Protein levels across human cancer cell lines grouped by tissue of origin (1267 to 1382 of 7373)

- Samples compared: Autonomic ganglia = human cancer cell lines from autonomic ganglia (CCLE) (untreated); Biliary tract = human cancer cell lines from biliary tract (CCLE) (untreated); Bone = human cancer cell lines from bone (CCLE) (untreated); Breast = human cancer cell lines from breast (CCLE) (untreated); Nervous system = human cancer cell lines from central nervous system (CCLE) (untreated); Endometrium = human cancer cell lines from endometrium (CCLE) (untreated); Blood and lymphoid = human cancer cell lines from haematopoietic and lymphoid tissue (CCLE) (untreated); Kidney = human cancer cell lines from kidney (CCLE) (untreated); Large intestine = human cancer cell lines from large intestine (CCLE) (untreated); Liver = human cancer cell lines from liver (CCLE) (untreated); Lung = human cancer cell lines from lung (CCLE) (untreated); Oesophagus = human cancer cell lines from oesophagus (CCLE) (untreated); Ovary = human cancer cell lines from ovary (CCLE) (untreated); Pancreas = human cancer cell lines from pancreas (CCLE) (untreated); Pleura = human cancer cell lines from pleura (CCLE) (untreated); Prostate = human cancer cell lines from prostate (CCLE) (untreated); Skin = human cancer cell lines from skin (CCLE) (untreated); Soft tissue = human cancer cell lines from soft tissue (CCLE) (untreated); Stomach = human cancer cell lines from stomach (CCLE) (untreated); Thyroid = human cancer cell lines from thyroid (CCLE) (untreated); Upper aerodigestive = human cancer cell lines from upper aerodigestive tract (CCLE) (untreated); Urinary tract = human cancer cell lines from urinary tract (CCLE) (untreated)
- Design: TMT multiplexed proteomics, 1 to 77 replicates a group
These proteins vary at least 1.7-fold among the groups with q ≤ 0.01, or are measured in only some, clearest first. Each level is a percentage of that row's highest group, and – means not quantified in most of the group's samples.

Symbol,Protein,Autonomic ganglia,Biliary tract,Bone,Breast,Nervous system,Endometrium,Blood and lymphoid,Kidney,Large intestine,Liver,Lung,Oesophagus,Ovary,Pancreas,Pleura,Prostate,Skin,Soft tissue,Stomach,Thyroid,Upper aerodigestive,Urinary tract
TSKU,Tsukushi,47,100,31,36,43,42,20,72,43,54,43,54,52,53,37,43,37,37,44,43,58,36
POU2AF1,POU domain class 2-associating factor 1,3,–,9,–,6,4,100,–,–,–,–,–,–,–,9,–,–,5,–,8,–,–
SMARCC1,SWI/SNF complex subunit SMARCC1,45,26,100,33,30,33,44,13,29,38,31,46,24,25,19,30,33,31,29,28,35,34
SYNE1,Nesprin-1,27,100,35,22,72,18,24,61,19,37,29,25,26,25,36,34,34,27,22,71,24,29
FAT4,Protocadherin Fat 4,–,14,100,–,13,10,8,–,8,–,13,10,13,10,8,5,–,10,9,26,15,12
MTX3,Metaxin-3,96,79,85,60,100,95,30,59,56,62,67,77,75,79,87,89,70,81,52,72,73,58
NMI,N-myc-interactor,76,51,29,56,62,19,59,100,50,41,41,51,46,76,60,10,41,19,45,51,81,72
SERPINB13,Serpin B13,–,–,11,–,–,–,–,–,–,–,–,35,–,–,–,–,–,6,7,–,100,–
CPQ,Carboxypeptidase Q,14,94,23,28,79,17,33,39,17,55,26,14,34,21,9,51,77,37,18,100,24,25
EGLN1,Egl nine homolog 1,62,48,32,44,43,38,100,75,49,52,45,37,53,41,40,55,87,31,63,52,33,41
PDLIM3,PDZ and LIM domain protein 3,58,5,8,12,44,8,8,14,9,23,14,19,13,12,7,19,26,100,6,51,10,15
NRG1,"Pro-neuregulin-1, membrane-bound isoform",31,21,–,11,22,14,8,–,7,–,18,100,–,12,14,15,–,11,9,7,46,19
HINT1,Adenosine 5'-monophosphoramidase HINT1,50,23,45,44,36,33,100,47,44,41,40,31,43,39,36,41,39,33,41,32,25,47
UBE2F,NEDD8-conjugating enzyme UBE2F,51,26,33,46,37,42,100,41,64,42,45,31,35,39,67,59,45,30,58,43,30,33
GGACT,Gamma-glutamylaminecyclotransferase,52,–,14,34,9,39,100,33,49,34,27,31,33,36,10,42,37,35,43,66,19,27
GATM,"Glycine amidinotransferase, mitochondrial",14,100,13,14,6,4,11,9,6,8,9,5,6,10,2,5,5,16,33,5,7,7
PLXNA1,Plexin-A1,82,80,59,53,79,45,31,53,45,54,55,85,61,75,51,39,64,81,50,73,100,72
HMGA1,High mobility group protein HMG-I/HMG-Y,35,22,19,26,19,38,48,15,39,31,37,41,33,80,57,10,30,16,38,100,54,53
APMAP,Adipocyte plasma membrane-associated protein,39,83,41,40,60,41,18,34,36,38,35,37,30,37,52,32,43,45,49,100,45,48
RBMS2,"RNA-binding motif, single-stranded-interacting protein 2",90,67,77,47,52,80,21,74,38,49,58,57,85,81,100,23,48,68,48,82,70,61
FZD7,Frizzled-7,29,71,93,31,89,44,16,36,27,49,39,52,65,28,29,14,34,100,46,52,37,74
SLC39A1,Zinc transporter ZIP1,55,100,41,51,55,26,11,52,31,37,39,55,39,52,35,21,53,46,25,34,50,–
ARSL,Arylsulfatase L,12,23,9,10,20,15,6,38,23,100,8,10,12,10,4,–,14,14,9,9,–,9
STARD10,START domain-containing protein 10,25,–,21,58,16,26,23,19,87,59,25,25,24,25,23,100,18,25,61,29,25,22
NUDT10,Diphosphoinositol polyphosphate phosphohydrolase 3-alpha,3,–,100,2,14,2,3,–,–,–,–,5,–,3,14,–,–,16,3,10,–,–
SMAD4,Mothers against decapentaplegic homolog 4,69,46,77,47,60,57,100,52,54,60,56,42,54,27,63,75,64,76,53,65,30,60
CASP1,Caspase-1,12,19,14,24,55,11,82,30,22,26,23,40,23,40,98,22,49,10,22,100,69,68
RABAC1,Prenylated Rab acceptor protein 1,40,–,32,43,42,31,18,36,30,35,36,29,41,33,39,35,31,35,35,100,35,32
YIPF6,Protein YIPF6,55,89,53,79,95,88,32,88,74,76,75,79,94,80,100,92,78,76,62,97,97,74
ARHGAP12,Rho GTPase-activating protein 12,56,74,51,63,81,66,33,82,100,75,64,63,57,83,64,52,75,69,96,98,45,59
GIT2,ARF GTPase-activating protein GIT2,52,30,38,49,48,44,100,70,41,44,42,35,40,41,61,52,60,55,38,40,37,60
A1CF,APOBEC1 complementation factor,–,–,–,5,–,–,–,7,18,100,7,–,7,10,5,–,4,–,11,5,–,5
PCLAF,PCNA-associated factor,33,7,50,62,24,34,100,28,41,59,39,44,39,55,14,73,39,56,29,30,38,43
SMPD1,Sphingomyelin phosphodiesterase,46,100,60,37,94,43,25,63,33,37,41,29,34,34,58,50,68,54,26,41,36,34
APLP2,Amyloid beta precursor like protein 2,34,33,30,42,42,60,22,45,46,60,49,45,60,100,60,86,24,40,50,58,45,45
YDJC,Carbohydrate deacetylase,25,37,49,38,31,32,100,41,56,–,41,38,31,36,38,20,–,25,36,18,29,36
OLFML3,Olfactomedin-like protein 3,–,–,100,–,–,3,6,–,–,–,–,–,–,–,10,4,–,22,–,4,–,–
SLC16A3,Monocarboxylate transporter 4,10,15,6,13,31,13,12,57,15,10,23,23,18,34,100,7,9,15,24,61,19,31
SARM1,NAD(+) hydrolase SARM1,28,24,54,23,78,26,22,19,18,19,23,14,21,20,100,11,63,91,14,32,23,20
GPX2,Glutathione peroxidase 2,13,–,16,10,14,16,15,22,67,19,17,79,17,29,12,16,13,12,100,19,19,17
FAM50B,Protein FAM50B,–,–,100,42,–,–,–,48,15,–,56,45,47,55,21,37,38,35,17,–,52,8
RAB27A,Ras-related protein Rab-27A,51,42,14,35,72,34,45,33,29,37,50,40,33,38,46,32,100,27,33,93,58,46
NDRG1,Protein NDRG1,11,9,14,15,20,8,13,100,17,13,15,12,18,12,18,50,18,6,21,28,40,14
DNAJC2,DnaJ homolog subfamily C member 2,53,37,41,51,44,46,100,59,65,48,50,44,39,49,39,43,51,50,55,48,34,41
TLN1,Talin-1,37,40,30,39,57,36,62,75,33,44,37,25,37,31,95,45,49,46,36,100,24,37
SLC38A1,Sodium-coupled neutral amino acid symporter 1,31,79,41,51,39,100,39,67,61,70,66,75,92,76,98,38,24,81,46,88,90,66
RIN2,Ras and Rab interactor 2,–,–,4,5,–,–,–,18,6,7,4,–,7,–,10,–,4,19,–,100,–,–
TVP23C,Golgi apparatus membrane protein TVP23 homolog C,–,100,47,43,55,39,18,47,41,42,44,45,43,45,49,40,40,36,45,61,50,41
DBNL,Drebrin-like protein,37,26,45,50,54,36,100,59,52,39,38,45,46,39,36,45,61,35,77,28,38,47
ZNF706,Zinc finger protein 706,52,26,41,51,47,32,100,38,56,43,43,36,34,45,32,43,60,32,54,45,33,41
CDX2,Homeobox protein CDX-2,–,–,–,–,–,–,–,–,100,–,–,–,–,–,5,–,–,–,–,–,–,–
AKT3,RAC-gamma serine/threonine-protein kinase,29,–,18,30,50,19,24,50,15,21,29,31,24,39,63,61,100,34,24,55,30,31
APOD,Apolipoprotein D,10,–,15,16,11,11,11,13,21,12,12,13,10,14,8,100,58,11,10,19,19,15
PPIL3,Peptidyl-prolyl cis-trans isomerase-like 3,47,29,37,37,29,35,100,42,50,37,40,40,37,38,23,41,39,29,39,36,32,38
AKR1C1,Aldo-keto reductase family 1 member C1,16,100,8,7,29,9,7,28,7,45,11,43,9,11,11,7,6,8,6,13,22,15
TGFBI,Transforming growth factor-beta-induced protein ig-h3,13,72,19,18,100,13,12,62,31,30,19,36,12,33,36,13,13,13,13,76,51,14
HLA-DMA,"HLA class II histocompatibility antigen, DM alpha chain",1,–,14,–,16,15,100,–,–,–,–,–,–,–,3,–,–,11,–,7,–,–
POMK,Protein O-mannose kinase,58,47,100,46,42,68,29,29,35,38,46,57,39,40,17,52,40,49,48,43,43,39
CHMP4B,Charged multivesicular body protein 4b,48,25,34,61,45,40,100,64,59,42,42,39,44,59,43,51,49,38,55,34,49,57
FST,Follistatin,4,–,8,–,4,4,4,–,3,–,5,13,3,7,100,–,–,5,2,4,42,7
YBX1,Y-box-binding protein 1,72,28,92,56,48,51,100,55,55,48,58,58,49,54,51,55,56,55,60,42,55,58
RNF11,RING finger protein 11,31,49,48,44,100,60,25,50,31,48,45,35,54,52,53,66,59,51,52,22,46,46
PLXNB2,Plexin-B2,30,86,68,70,69,64,28,96,62,66,53,88,68,80,52,71,40,56,76,56,100,64
ST3GAL4,"CMP-N-acetylneuraminate-beta-galactosamide-alpha-2,3-sialyltransferase 4",34,45,26,38,49,21,22,20,31,17,30,29,15,24,37,28,100,28,23,–,42,41
CHCHD7,Coiled-coil-helix-coiled-coil-helix domain-containing protein 7,8,33,84,60,45,49,93,40,67,52,49,65,83,66,54,100,54,30,68,50,53,71
NUDCD2,NudC domain-containing protein 2,36,18,37,41,26,28,100,33,42,25,40,30,34,31,35,41,36,38,46,32,21,35
CDC42BPA,Serine/threonine-protein kinase MRCK alpha,77,95,53,61,94,55,27,78,64,53,58,43,68,57,53,72,65,67,64,100,51,58
SLC43A3,Equilibrative nucleobase transporter 1,–,–,40,45,35,21,55,67,16,34,23,15,20,35,33,27,100,11,25,24,99,19
NOTCH2,Neurogenic locus notch homolog protein 2,18,100,49,48,81,58,21,53,25,32,37,36,59,38,84,29,41,53,48,52,34,35
ITPA,Inosine triphosphate pyrophosphatase,57,50,27,33,31,29,100,43,39,43,35,35,26,30,33,35,52,33,44,25,25,32
MARCKSL1,MARCKS-related protein,38,22,74,37,12,65,54,11,47,40,26,21,36,31,12,100,43,43,46,10,15,25
SLC7A5,Large neutral amino acids transporter small subunit 1,9,28,22,33,23,30,16,49,21,19,30,91,27,30,23,16,36,21,32,28,100,30
TNFAIP2,Tumor necrosis factor alpha-induced protein 2,35,100,13,32,32,22,19,60,19,29,23,37,60,53,65,17,15,12,18,24,56,40
CPA4,Carboxypeptidase A4,2,34,3,3,7,2,1,3,1,3,1,4,3,3,100,2,2,2,2,6,9,4
PDP1,"[Pyruvate dehydrogenase [acetyl-transferring]]-phosphatase 1, mitochondrial",63,72,43,48,53,52,23,37,41,25,48,89,54,70,94,30,54,30,37,100,74,58
B4GAT1,"Beta-1,4-glucuronyltransferase 1",–,70,78,53,91,77,27,50,45,84,62,52,62,62,45,100,63,57,50,92,58,75
ZNRF2,E3 ubiquitin-protein ligase ZNRF2,50,67,37,64,48,43,100,52,66,49,54,59,42,52,18,41,48,25,73,15,73,38
CNTNAP1,Contactin-associated protein 1,69,13,46,27,100,33,21,41,27,45,31,21,36,33,81,39,43,63,27,87,32,37
LEF1,Lymphoid enhancer-binding factor 1,3,25,18,–,9,9,100,7,–,13,–,–,10,–,9,–,40,9,–,5,–,10
PALD1,Paladin,14,20,34,16,8,42,26,11,72,15,20,32,29,22,100,16,14,35,26,13,25,20
CAP2,Adenylyl cyclase-associated protein 2,41,92,52,51,86,39,22,99,23,54,49,32,53,37,74,38,64,100,34,96,30,63
HMGCS2,"Hydroxymethylglutaryl-CoA synthase, mitochondrial",8,–,–,8,–,–,–,8,35,–,–,6,–,8,6,100,–,8,11,5,6,–
MAOA,Amine oxidase [flavin-containing] A,18,100,29,16,18,9,12,13,55,31,19,13,17,20,28,97,16,12,28,15,43,48
ITGB5,Integrin beta-5,100,83,45,35,58,31,14,46,28,39,38,32,39,36,19,20,47,44,31,60,27,58
ME3,"NADP-dependent malic enzyme, mitochondrial",12,57,19,17,29,11,17,33,40,25,30,16,28,47,100,25,15,26,41,35,19,34
HMOX1,Heme oxygenase 1,55,55,46,30,100,47,16,50,22,67,37,41,22,26,72,28,32,73,24,53,32,47
NUDT1,Oxidized purine nucleoside triphosphate hydrolase,72,31,78,43,46,34,100,41,37,31,42,36,25,32,23,31,55,39,35,33,37,32
CBR3,Carbonyl reductase [NADPH] 3,20,11,54,40,65,21,28,40,21,22,33,21,25,32,42,44,81,42,24,100,30,37
TTC4,Tetratricopeptide repeat protein 4,48,25,41,41,45,46,100,48,36,37,48,49,41,35,57,56,48,52,43,39,36,42
MREG,Melanoregulin,29,–,24,39,33,29,20,23,36,29,35,41,29,41,34,42,100,23,34,–,62,32
RNF121,E3 ubiquitin ligase RNF121,32,100,33,40,55,31,18,58,40,40,40,39,42,43,55,44,38,43,42,57,38,41
KHK,Ketohexokinase,57,34,100,27,19,22,55,23,71,37,31,25,24,27,27,33,25,18,29,22,16,19
SPTBN4,"Spectrin beta chain, non-erythrocytic 4",27,100,36,43,60,49,28,80,58,75,55,53,77,81,46,43,49,50,60,95,59,56
NCAPH,Condensin complex subunit 2,48,22,49,45,43,47,100,38,42,36,50,55,38,38,40,37,47,40,36,44,42,58
CALML4,Calmodulin-like protein 4,13,–,–,–,10,–,–,–,100,–,–,–,–,–,8,8,–,6,70,1,–,–
GTSE1,G2 and S phase-expressed protein 1,32,18,43,36,27,42,100,24,30,35,41,27,22,28,22,24,35,26,28,22,22,36
RRBP1,Ribosome-binding protein 1,30,45,40,43,62,42,18,41,36,58,39,36,37,49,62,41,47,45,45,100,54,62
DENR,Density-regulated protein,45,29,36,45,33,34,100,59,52,36,45,34,37,37,42,44,47,33,57,37,34,41
PLEKHF2,Pleckstrin homology domain-containing family F member 2,29,38,50,98,42,40,100,54,66,51,50,64,61,60,44,63,68,37,82,44,65,65
HLA-DQA1,"HLA class II histocompatibility antigen, DQ alpha 1 chain",–,–,–,–,–,–,–,–,–,–,–,–,–,–,–,100,–,–,–,<1,–,–
CCDC9,Coiled-coil domain-containing protein 9,45,39,48,54,34,40,100,60,60,50,48,49,45,47,28,35,45,42,61,35,38,48
SDCBP,Syntenin-1,77,34,40,27,65,28,26,52,31,24,31,28,29,54,100,27,96,35,32,45,35,35
EPB41L5,Band 4.1-like protein 5,100,68,65,49,36,50,17,44,42,50,39,40,49,44,38,30,27,63,36,33,35,29
SOX6,Transcription factor SOX-6,26,–,100,14,26,17,11,10,10,31,14,20,16,22,13,8,72,19,23,10,19,14
NECTIN1,Nectin-1,21,17,24,26,18,24,18,12,23,14,18,100,18,19,16,69,17,17,23,14,70,34
TYRP1,"5,6-dihydroxyindole-2-carboxylic acid oxidase",100,–,–,–,–,–,–,–,–,–,–,–,–,–,–,–,80,–,–,7,–,–
CAPN2,Calpain-2 catalytic subunit,28,28,14,35,36,18,13,63,28,18,29,20,27,31,100,20,29,37,26,96,21,27
TFAP2B,Transcription factor AP-2-beta,70,–,42,100,36,47,21,23,31,34,35,72,44,50,29,49,72,31,51,18,70,47
SKA3,Spindle and kinetochore-associated protein 3,30,25,69,38,30,49,100,44,41,37,40,42,35,23,19,43,44,35,39,43,32,45
NHERF1,Na(+)/H(+) exchange regulatory cofactor NHE-RF1,24,63,29,74,33,44,68,100,54,72,32,34,52,41,23,31,25,20,48,23,30,28
ZNHIT3,Zinc finger HIT domain-containing protein 3,74,20,60,52,34,57,100,42,57,48,56,58,49,54,47,49,55,52,60,25,52,62
BACE2,Beta-secretase 2,–,52,25,38,100,19,18,29,33,16,25,–,27,28,67,37,55,21,32,23,31,28
NFX1,Transcriptional repressor NF-X1,60,33,43,54,54,42,100,62,64,51,48,42,43,45,57,61,56,50,43,41,46,59
SOX9,Transcription factor SOX-9,51,23,71,34,34,42,11,15,97,42,22,23,20,45,41,36,35,85,100,29,24,33
CORO2A,Coronin-2A,44,29,16,39,20,36,17,23,39,34,25,56,28,66,41,27,22,36,34,51,100,35
ADAM17,Disintegrin and metalloproteinase domain-containing protein 17,49,100,36,45,59,55,30,57,35,49,45,57,49,46,51,31,36,50,35,36,65,55